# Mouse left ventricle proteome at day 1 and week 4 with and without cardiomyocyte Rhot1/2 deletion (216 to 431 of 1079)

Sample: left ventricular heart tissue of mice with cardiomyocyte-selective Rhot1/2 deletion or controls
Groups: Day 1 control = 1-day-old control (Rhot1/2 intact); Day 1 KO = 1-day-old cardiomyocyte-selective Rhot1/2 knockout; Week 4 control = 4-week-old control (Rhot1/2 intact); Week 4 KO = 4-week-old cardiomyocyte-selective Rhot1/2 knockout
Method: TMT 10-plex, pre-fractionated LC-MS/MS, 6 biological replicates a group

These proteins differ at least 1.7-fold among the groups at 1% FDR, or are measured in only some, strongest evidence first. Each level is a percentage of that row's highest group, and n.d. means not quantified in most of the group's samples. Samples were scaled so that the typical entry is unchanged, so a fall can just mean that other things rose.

Got1 — Day 1 control = 36, Day 1 KO = 39, Week 4 control = 100, Week 4 KO = 98
Atp5f1a — Day 1 control = 31, Day 1 KO = 31, Week 4 control = 100, Week 4 KO = 96
Ivd — Day 1 control = 36, Day 1 KO = 32, Week 4 control = 100, Week 4 KO = 89
Sirt5 — Day 1 control = 34, Day 1 KO = 34, Week 4 control = 97, Week 4 KO = 100
Oxct1 — Day 1 control = 35, Day 1 KO = 36, Week 4 control = 100, Week 4 KO = 100
Nipsnap2 — Day 1 control = 35, Day 1 KO = 37, Week 4 control = 100, Week 4 KO = 92
Uqcrb — Day 1 control = 32, Day 1 KO = 27, Week 4 control = 100, Week 4 KO = 87
Atp5pd — Day 1 control = 32, Day 1 KO = 31, Week 4 control = 100, Week 4 KO = 88
Ewsr1 — Day 1 control = 100, Day 1 KO = 95, Week 4 control = 28, Week 4 KO = 31
Dld — Day 1 control = 33, Day 1 KO = 34, Week 4 control = 100, Week 4 KO = 90
Mtatp8 — Day 1 control = 30, Day 1 KO = 29, Week 4 control = 100, Week 4 KO = 84
Lama2 — Day 1 control = 36, Day 1 KO = 35, Week 4 control = 100, Week 4 KO = 87
Pfkm — Day 1 control = 39, Day 1 KO = 38, Week 4 control = 100, Week 4 KO = 88
Atp5pf — Day 1 control = 30, Day 1 KO = 28, Week 4 control = 100, Week 4 KO = 83
Ablim1 — Day 1 control = 36, Day 1 KO = 36, Week 4 control = 100, Week 4 KO = 89
Pcna — Day 1 control = 100, Day 1 KO = 87, Week 4 control = 26, Week 4 KO = 30
Hnrnpab — Day 1 control = 100, Day 1 KO = 92, Week 4 control = 32, Week 4 KO = 35
Cmya5 — Day 1 control = 35, Day 1 KO = 34, Week 4 control = 100, Week 4 KO = 79
Timmdc1 — Day 1 control = 35, Day 1 KO = 38, Week 4 control = 77, Week 4 KO = 100
Hspb6 — Day 1 control = 32, Day 1 KO = 32, Week 4 control = 100, Week 4 KO = 86
Ryr2 — Day 1 control = 36, Day 1 KO = 35, Week 4 control = 100, Week 4 KO = 92
Nceh1 — Day 1 control = 26, Day 1 KO = 33, Week 4 control = 77, Week 4 KO = 100
Ndufa8 — Day 1 control = 38, Day 1 KO = 34, Week 4 control = 100, Week 4 KO = 64
Smtn — Day 1 control = 36, Day 1 KO = 31, Week 4 control = 100, Week 4 KO = 90
Igf2bp3 — Day 1 control = 97, Day 1 KO = 100, Week 4 control = 22, Week 4 KO = 24
Bcl2l13 — Day 1 control = 39, Day 1 KO = 38, Week 4 control = 100, Week 4 KO = 100
Coq3 — Day 1 control = 38, Day 1 KO = 37, Week 4 control = 100, Week 4 KO = 89
Acot2 — Day 1 control = 25, Day 1 KO = 29, Week 4 control = 72, Week 4 KO = 100
Hk2 — Day 1 control = 37, Day 1 KO = 42, Week 4 control = 95, Week 4 KO = 100
Bag3 — Day 1 control = 38, Day 1 KO = 39, Week 4 control = 100, Week 4 KO = 99
Hrg — Day 1 control = 28, Day 1 KO = 28, Week 4 control = 100, Week 4 KO = 85
Dpy30 — Day 1 control = 100, Day 1 KO = 96, Week 4 control = 36, Week 4 KO = 36
Cp — Day 1 control = 27, Day 1 KO = 31, Week 4 control = 100, Week 4 KO = 89
Sgcg — Day 1 control = 33, Day 1 KO = 34, Week 4 control = 100, Week 4 KO = 90
Fam210a — Day 1 control = 37, Day 1 KO = 39, Week 4 control = 87, Week 4 KO = 100
Hnrnpa3 — Day 1 control = 100, Day 1 KO = 99, Week 4 control = 34, Week 4 KO = 36
Acot13 — Day 1 control = 31, Day 1 KO = 31, Week 4 control = 87, Week 4 KO = 100
Alb — Day 1 control = 26, Day 1 KO = 30, Week 4 control = 100, Week 4 KO = 84
Ssrp1 — Day 1 control = 100, Day 1 KO = 94, Week 4 control = 29, Week 4 KO = 26
Micos13 — Day 1 control = 38, Day 1 KO = 38, Week 4 control = 100, Week 4 KO = 98
Nudt7 — Day 1 control = 34, Day 1 KO = 35, Week 4 control = 100, Week 4 KO = 95
Myh10 — Day 1 control = 99, Day 1 KO = 100, Week 4 control = 38, Week 4 KO = 38
Hspa14 — Day 1 control = 29, Day 1 KO = 25, Week 4 control = 100, Week 4 KO = 91
Opa3 — Day 1 control = 32, Day 1 KO = 31, Week 4 control = 87, Week 4 KO = 100
Ndufb6 — Day 1 control = 35, Day 1 KO = 33, Week 4 control = 100, Week 4 KO = 64
Nampt — Day 1 control = 38, Day 1 KO = 37, Week 4 control = 100, Week 4 KO = 94
Ndufv3 — Day 1 control = 33, Day 1 KO = 26, Week 4 control = 100, Week 4 KO = 52
Ak1 — Day 1 control = 35, Day 1 KO = 31, Week 4 control = 100, Week 4 KO = 81
Fahd2a — Day 1 control = 38, Day 1 KO = 37, Week 4 control = 100, Week 4 KO = 99
Atp5f1c — Day 1 control = 29, Day 1 KO = 29, Week 4 control = 100, Week 4 KO = 86
Sdhc — Day 1 control = 34, Day 1 KO = 34, Week 4 control = 98, Week 4 KO = 100
Ppif — Day 1 control = 36, Day 1 KO = 37, Week 4 control = 95, Week 4 KO = 100
Gstm1 — Day 1 control = 36, Day 1 KO = 36, Week 4 control = 93, Week 4 KO = 100
Nos1 — Day 1 control = 21, Day 1 KO = 21, Week 4 control = 100, Week 4 KO = 79
Eno3 — Day 1 control = 39, Day 1 KO = 37, Week 4 control = 100, Week 4 KO = 89
Ddt — Day 1 control = 36, Day 1 KO = 37, Week 4 control = 96, Week 4 KO = 100
Banf1 — Day 1 control = 100, Day 1 KO = 95, Week 4 control = 33, Week 4 KO = 34
Sgcb — Day 1 control = 37, Day 1 KO = 36, Week 4 control = 100, Week 4 KO = 81
Prxl2b — Day 1 control = 36, Day 1 KO = 36, Week 4 control = 96, Week 4 KO = 100
Echs1 — Day 1 control = 32, Day 1 KO = 33, Week 4 control = 100, Week 4 KO = 87
Acsf2 — Day 1 control = 33, Day 1 KO = 36, Week 4 control = 58, Week 4 KO = 100
Dlst — Day 1 control = 36, Day 1 KO = 36, Week 4 control = 100, Week 4 KO = 95
Sqor — Day 1 control = 32, Day 1 KO = 36, Week 4 control = 96, Week 4 KO = 100
Gsn — Day 1 control = 100, Day 1 KO = 84, Week 4 control = 32, Week 4 KO = 32
Acadl — Day 1 control = 38, Day 1 KO = 37, Week 4 control = 98, Week 4 KO = 100
Hint2 — Day 1 control = 36, Day 1 KO = 37, Week 4 control = 95, Week 4 KO = 100
Ndufab1 — Day 1 control = 36, Day 1 KO = 33, Week 4 control = 100, Week 4 KO = 68
Top2a — Day 1 control = 100, Day 1 KO = 88, Week 4 control = 17, Week 4 KO = 23
Dmd — Day 1 control = 38, Day 1 KO = 38, Week 4 control = 100, Week 4 KO = 86
Slc25a13 — Day 1 control = 37, Day 1 KO = 39, Week 4 control = 98, Week 4 KO = 100
Atp1a2 — Day 1 control = 30, Day 1 KO = 30, Week 4 control = 100, Week 4 KO = 81
Ndufc2 — Day 1 control = 41, Day 1 KO = 36, Week 4 control = 100, Week 4 KO = 69
Rnps1 — Day 1 control = 100, Day 1 KO = 98, Week 4 control = 38, Week 4 KO = 37
Acads — Day 1 control = 40, Day 1 KO = 39, Week 4 control = 100, Week 4 KO = 97
Mcam — Day 1 control = 93, Day 1 KO = 100, Week 4 control = 41, Week 4 KO = 38
Casq2 — Day 1 control = 34, Day 1 KO = 33, Week 4 control = 100, Week 4 KO = 86
Maob — Day 1 control = 31, Day 1 KO = 31, Week 4 control = 100, Week 4 KO = 57
Serpinc1 — Day 1 control = 36, Day 1 KO = 36, Week 4 control = 100, Week 4 KO = 91
Tnnt2 — Day 1 control = 35, Day 1 KO = 32, Week 4 control = 100, Week 4 KO = 85
Atp5me — Day 1 control = 31, Day 1 KO = 31, Week 4 control = 100, Week 4 KO = 86
Mtnd4 — Day 1 control = 38, Day 1 KO = 33, Week 4 control = 100, Week 4 KO = 62
Rmdn1 — Day 1 control = 35, Day 1 KO = 36, Week 4 control = 93, Week 4 KO = 100
Taco1 — Day 1 control = 41, Day 1 KO = 42, Week 4 control = 94, Week 4 KO = 100
Dnajc19 — Day 1 control = 36, Day 1 KO = 33, Week 4 control = 96, Week 4 KO = 100
Atp5po — Day 1 control = 29, Day 1 KO = 29, Week 4 control = 97, Week 4 KO = 100
Hnrnpa0 — Day 1 control = 100, Day 1 KO = 92, Week 4 control = 39, Week 4 KO = 38
Abcb1a/Abcb1b — Day 1 control = 26, Day 1 KO = 31, Week 4 control = 100, Week 4 KO = 88
Srsf6 — Day 1 control = 100, Day 1 KO = 97, Week 4 control = 36, Week 4 KO = 37
Cds2 — Day 1 control = 39, Day 1 KO = 45, Week 4 control = 100, Week 4 KO = 100
Synpo — Day 1 control = 38, Day 1 KO = 37, Week 4 control = 98, Week 4 KO = 100
Higd1a — Day 1 control = 41, Day 1 KO = 36, Week 4 control = 100, Week 4 KO = 88
Bola3 — Day 1 control = 37, Day 1 KO = 37, Week 4 control = 87, Week 4 KO = 100
Des — Day 1 control = 41, Day 1 KO = 41, Week 4 control = 94, Week 4 KO = 100
Nudt21 — Day 1 control = 100, Day 1 KO = 92, Week 4 control = 36, Week 4 KO = 37
Hnrnpdl — Day 1 control = 100, Day 1 KO = 98, Week 4 control = 39, Week 4 KO = 38
Ptma — Day 1 control = 100, Day 1 KO = 95, Week 4 control = 32, Week 4 KO = 32
Gpx3 — Day 1 control = 31, Day 1 KO = 36, Week 4 control = 100, Week 4 KO = 92
Mccc1 — Day 1 control = 41, Day 1 KO = 41, Week 4 control = 100, Week 4 KO = 92
Rbm3 — Day 1 control = 100, Day 1 KO = 94, Week 4 control = 29, Week 4 KO = 28
Amacr — Day 1 control = 36, Day 1 KO = 37, Week 4 control = 100, Week 4 KO = 98
Cbr4 — Day 1 control = 39, Day 1 KO = 39, Week 4 control = 97, Week 4 KO = 100
Phf5a — Day 1 control = 100, Day 1 KO = 92, Week 4 control = 38, Week 4 KO = 37
Rbbp4 — Day 1 control = 100, Day 1 KO = 93, Week 4 control = 35, Week 4 KO = 34
Idh3g — Day 1 control = 38, Day 1 KO = 38, Week 4 control = 100, Week 4 KO = 94
Cspg4 — Day 1 control = 100, Day 1 KO = 98, Week 4 control = 40, Week 4 KO = 41
Hdac1 — Day 1 control = 100, Day 1 KO = 98, Week 4 control = 39, Week 4 KO = 39
Nnt — Day 1 control = 20, Day 1 KO = 25, Week 4 control = 100, Week 4 KO = 54
Gcdh — Day 1 control = 33, Day 1 KO = 33, Week 4 control = 100, Week 4 KO = 75
Fkbp9 — Day 1 control = 95, Day 1 KO = 100, Week 4 control = 37, Week 4 KO = 41
Coq5 — Day 1 control = 40, Day 1 KO = 37, Week 4 control = 100, Week 4 KO = 99
Ndufa11 — Day 1 control = 33, Day 1 KO = 31, Week 4 control = 100, Week 4 KO = 68
Immt — Day 1 control = 41, Day 1 KO = 41, Week 4 control = 100, Week 4 KO = 92
Ppa2 — Day 1 control = 37, Day 1 KO = 35, Week 4 control = 100, Week 4 KO = 94
Basp1 — Day 1 control = 100, Day 1 KO = 95, Week 4 control = 31, Week 4 KO = 36
Abcb8 — Day 1 control = 43, Day 1 KO = 43, Week 4 control = 100, Week 4 KO = 90
Fsd2 — Day 1 control = 29, Day 1 KO = 24, Week 4 control = 100, Week 4 KO = 83
Dennd4c — Day 1 control = 28, Day 1 KO = 26, Week 4 control = 74, Week 4 KO = 100
Lonp1 — Day 1 control = 39, Day 1 KO = 47, Week 4 control = 70, Week 4 KO = 100
Atp5mf — Day 1 control = 31, Day 1 KO = 31, Week 4 control = 100, Week 4 KO = 78
Bcat2 — Day 1 control = 44, Day 1 KO = 42, Week 4 control = 100, Week 4 KO = 98
Palmd — Day 1 control = 42, Day 1 KO = 43, Week 4 control = 100, Week 4 KO = 87
Serpina1b — Day 1 control = 33, Day 1 KO = 33, Week 4 control = 100, Week 4 KO = 93
Nmral1 — Day 1 control = 100, Day 1 KO = 93, Week 4 control = 36, Week 4 KO = 35
Acta1 — Day 1 control = 15, Day 1 KO = 16, Week 4 control = 47, Week 4 KO = 100
Pck2 — Day 1 control = 66, Day 1 KO = 100, Week 4 control = 30, Week 4 KO = 39
Slc2a1 — Day 1 control = 86, Day 1 KO = 100, Week 4 control = 32, Week 4 KO = 36
Slirp — Day 1 control = 40, Day 1 KO = 42, Week 4 control = 81, Week 4 KO = 100
Thoc2 — Day 1 control = 28, Day 1 KO = 29, Week 4 control = 100, Week 4 KO = 94
Tufm — Day 1 control = 43, Day 1 KO = 41, Week 4 control = 97, Week 4 KO = 100
Actn2 — Day 1 control = 45, Day 1 KO = 43, Week 4 control = 100, Week 4 KO = 90
Galk1 — Day 1 control = 100, Day 1 KO = 98, Week 4 control = 41, Week 4 KO = 41
Clybl — Day 1 control = 43, Day 1 KO = 42, Week 4 control = 97, Week 4 KO = 100
Cfl1 — Day 1 control = 100, Day 1 KO = 94, Week 4 control = 39, Week 4 KO = 40
Gk — Day 1 control = 41, Day 1 KO = 45, Week 4 control = 86, Week 4 KO = 100
Cbr2 — Day 1 control = 25, Day 1 KO = 24, Week 4 control = 100, Week 4 KO = 100
Slc25a3 — Day 1 control = 33, Day 1 KO = 34, Week 4 control = 97, Week 4 KO = 100
Smu1 — Day 1 control = 100, Day 1 KO = 96, Week 4 control = 36, Week 4 KO = 44
Aldh2 — Day 1 control = 44, Day 1 KO = 43, Week 4 control = 100, Week 4 KO = 92
Sorbs1 — Day 1 control = 38, Day 1 KO = 38, Week 4 control = 100, Week 4 KO = 89
Fam114a1 — Day 1 control = 96, Day 1 KO = 100, Week 4 control = 30, Week 4 KO = 37
Dnaja3 — Day 1 control = 43, Day 1 KO = 49, Week 4 control = 96, Week 4 KO = 100
Stat5b/Stat5a — Day 1 control = 37, Day 1 KO = 33, Week 4 control = 100, Week 4 KO = 62
Vwa1 — Day 1 control = 28, Day 1 KO = 31, Week 4 control = 92, Week 4 KO = 100
Anp32e — Day 1 control = 100, Day 1 KO = 90, Week 4 control = 39, Week 4 KO = 41
Pbdc1 — Day 1 control = 92, Day 1 KO = 100, Week 4 control = 32, Week 4 KO = 31
Fbln1 — Day 1 control = 88, Day 1 KO = 100, Week 4 control = 31, Week 4 KO = 34
Erh — Day 1 control = 100, Day 1 KO = 97, Week 4 control = 40, Week 4 KO = 41
Sdhb — Day 1 control = 39, Day 1 KO = 39, Week 4 control = 98, Week 4 KO = 100
Synpo2 — Day 1 control = 45, Day 1 KO = 43, Week 4 control = 100, Week 4 KO = 90
Fblim1 — Day 1 control = 41, Day 1 KO = 44, Week 4 control = 100, Week 4 KO = 91
Ehd1 — Day 1 control = 45, Day 1 KO = 47, Week 4 control = 100, Week 4 KO = 92
Ak3 — Day 1 control = 43, Day 1 KO = 42, Week 4 control = 100, Week 4 KO = 100
Aldh18a1 — Day 1 control = 62, Day 1 KO = 100, Week 4 control = 20, Week 4 KO = 37
Ywhaq — Day 1 control = 95, Day 1 KO = 100, Week 4 control = 45, Week 4 KO = 47
Nap1l1 — Day 1 control = 100, Day 1 KO = 99, Week 4 control = 39, Week 4 KO = 42
Hnrnpf — Day 1 control = 100, Day 1 KO = 100, Week 4 control = 38, Week 4 KO = 40
Nt5c3a — Day 1 control = 42, Day 1 KO = 41, Week 4 control = 100, Week 4 KO = 94
Hibadh — Day 1 control = 40, Day 1 KO = 41, Week 4 control = 81, Week 4 KO = 100
Aprt — Day 1 control = 100, Day 1 KO = 99, Week 4 control = 41, Week 4 KO = 49
Spryd4 — Day 1 control = 43, Day 1 KO = 43, Week 4 control = 74, Week 4 KO = 100
Vdac1 — Day 1 control = 41, Day 1 KO = 43, Week 4 control = 100, Week 4 KO = 100
Npm1 — Day 1 control = 99, Day 1 KO = 100, Week 4 control = 39, Week 4 KO = 42
Arglu1 — Day 1 control = 100, Day 1 KO = 95, Week 4 control = 40, Week 4 KO = 42
Gsto1 — Day 1 control = 38, Day 1 KO = 41, Week 4 control = 88, Week 4 KO = 100
Speg — Day 1 control = 45, Day 1 KO = 45, Week 4 control = 100, Week 4 KO = 90
Matr3 — Day 1 control = 100, Day 1 KO = 94, Week 4 control = 42, Week 4 KO = 40
Raly — Day 1 control = 100, Day 1 KO = 93, Week 4 control = 30, Week 4 KO = 33
Cirbp — Day 1 control = 100, Day 1 KO = 93, Week 4 control = 32, Week 4 KO = 34
Fahd1 — Day 1 control = 40, Day 1 KO = 39, Week 4 control = 79, Week 4 KO = 100
Nucks1 — Day 1 control = 100, Day 1 KO = 94, Week 4 control = 42, Week 4 KO = 44
Sgcd — Day 1 control = 41, Day 1 KO = 42, Week 4 control = 100, Week 4 KO = 88
Msrb2 — Day 1 control = 32, Day 1 KO = 28, Week 4 control = 100, Week 4 KO = 79
Mybpc3 — Day 1 control = 43, Day 1 KO = 42, Week 4 control = 100, Week 4 KO = 94
Ethe1 — Day 1 control = 41, Day 1 KO = 40, Week 4 control = 84, Week 4 KO = 100
Smarce1 — Day 1 control = 100, Day 1 KO = 96, Week 4 control = 36, Week 4 KO = 43
Adck1 — Day 1 control = 42, Day 1 KO = 45, Week 4 control = 98, Week 4 KO = 100
Mcee — Day 1 control = 41, Day 1 KO = 42, Week 4 control = 100, Week 4 KO = 95
Rbm8a — Day 1 control = 100, Day 1 KO = 100, Week 4 control = 43, Week 4 KO = 41
Aldh1a1/Aldh1a7 — Day 1 control = 30, Day 1 KO = 33, Week 4 control = 97, Week 4 KO = 100
Pygm — Day 1 control = 49, Day 1 KO = 46, Week 4 control = 100, Week 4 KO = 95
Sdha — Day 1 control = 42, Day 1 KO = 42, Week 4 control = 100, Week 4 KO = 98
Mtx2 — Day 1 control = 47, Day 1 KO = 47, Week 4 control = 98, Week 4 KO = 100
Ncoa5 — Day 1 control = 100, Day 1 KO = 87, Week 4 control = 37, Week 4 KO = 37
Hmgn1 — Day 1 control = 100, Day 1 KO = 84, Week 4 control = 31, Week 4 KO = 35
Cyc1 — Day 1 control = 41, Day 1 KO = 42, Week 4 control = 100, Week 4 KO = 100
Akr7a2 — Day 1 control = 46, Day 1 KO = 45, Week 4 control = 100, Week 4 KO = 96
Myl2 — Day 1 control = 44, Day 1 KO = 42, Week 4 control = 100, Week 4 KO = 91
Smarcb1 — Day 1 control = 100, Day 1 KO = 94, Week 4 control = 37, Week 4 KO = 36
Acad11 — Day 1 control = 36, Day 1 KO = 38, Week 4 control = 93, Week 4 KO = 100
Atp5f1d — Day 1 control = 32, Day 1 KO = 32, Week 4 control = 100, Week 4 KO = 96
Dstn — Day 1 control = 100, Day 1 KO = 86, Week 4 control = 39, Week 4 KO = 46
Ppia — Day 1 control = 100, Day 1 KO = 93, Week 4 control = 28, Week 4 KO = 33
Srsf1 — Day 1 control = 100, Day 1 KO = 95, Week 4 control = 43, Week 4 KO = 41
Ppp1r3a — Day 1 control = 35, Day 1 KO = 36, Week 4 control = 100, Week 4 KO = 90
Pabpn1 — Day 1 control = 100, Day 1 KO = 98, Week 4 control = 44, Week 4 KO = 43
Usp47 — Day 1 control = 100, Day 1 KO = 93, Week 4 control = 41, Week 4 KO = 42
Eci1 — Day 1 control = 37, Day 1 KO = 37, Week 4 control = 100, Week 4 KO = 96
Dnajb2 — Day 1 control = 42, Day 1 KO = 40, Week 4 control = 100, Week 4 KO = 97
Timm44 — Day 1 control = 45, Day 1 KO = 47, Week 4 control = 84, Week 4 KO = 100
Eif4a1 — Day 1 control = 96, Day 1 KO = 100, Week 4 control = 45, Week 4 KO = 48
Nebl — Day 1 control = 47, Day 1 KO = 44, Week 4 control = 100, Week 4 KO = 90
Sars1 — Day 1 control = 73, Day 1 KO = 100, Week 4 control = 45, Week 4 KO = 51
Akap8 — Day 1 control = 100, Day 1 KO = 90, Week 4 control = 36, Week 4 KO = 37
Hars2 — Day 1 control = 39, Day 1 KO = 40, Week 4 control = 100, Week 4 KO = 88
Tmpo — Day 1 control = 100, Day 1 KO = 92, Week 4 control = 41, Week 4 KO = 42
Epb41l3 — Day 1 control = 100, Day 1 KO = 95, Week 4 control = 36, Week 4 KO = 33
Apex1 — Day 1 control = 100, Day 1 KO = 99, Week 4 control = 47, Week 4 KO = 45
Cyb5r1 — Day 1 control = 34, Day 1 KO = 36, Week 4 control = 86, Week 4 KO = 100
Akap12 — Day 1 control = 100, Day 1 KO = 100, Week 4 control = 45, Week 4 KO = 47
Eif4a3 — Day 1 control = 100, Day 1 KO = 98, Week 4 control = 43, Week 4 KO = 44
Agpat3 — Day 1 control = 38, Day 1 KO = 39, Week 4 control = 96, Week 4 KO = 100
Hsp90aa1 — Day 1 control = 98, Day 1 KO = 100, Week 4 control = 45, Week 4 KO = 52
Por — Day 1 control = 43, Day 1 KO = 46, Week 4 control = 91, Week 4 KO = 100
Txnrd2 — Day 1 control = 46, Day 1 KO = 47, Week 4 control = 88, Week 4 KO = 100
Apoo — Day 1 control = 40, Day 1 KO = 39, Week 4 control = 100, Week 4 KO = 99
Uqcr10 — Day 1 control = 33, Day 1 KO = 30, Week 4 control = 100, Week 4 KO = 91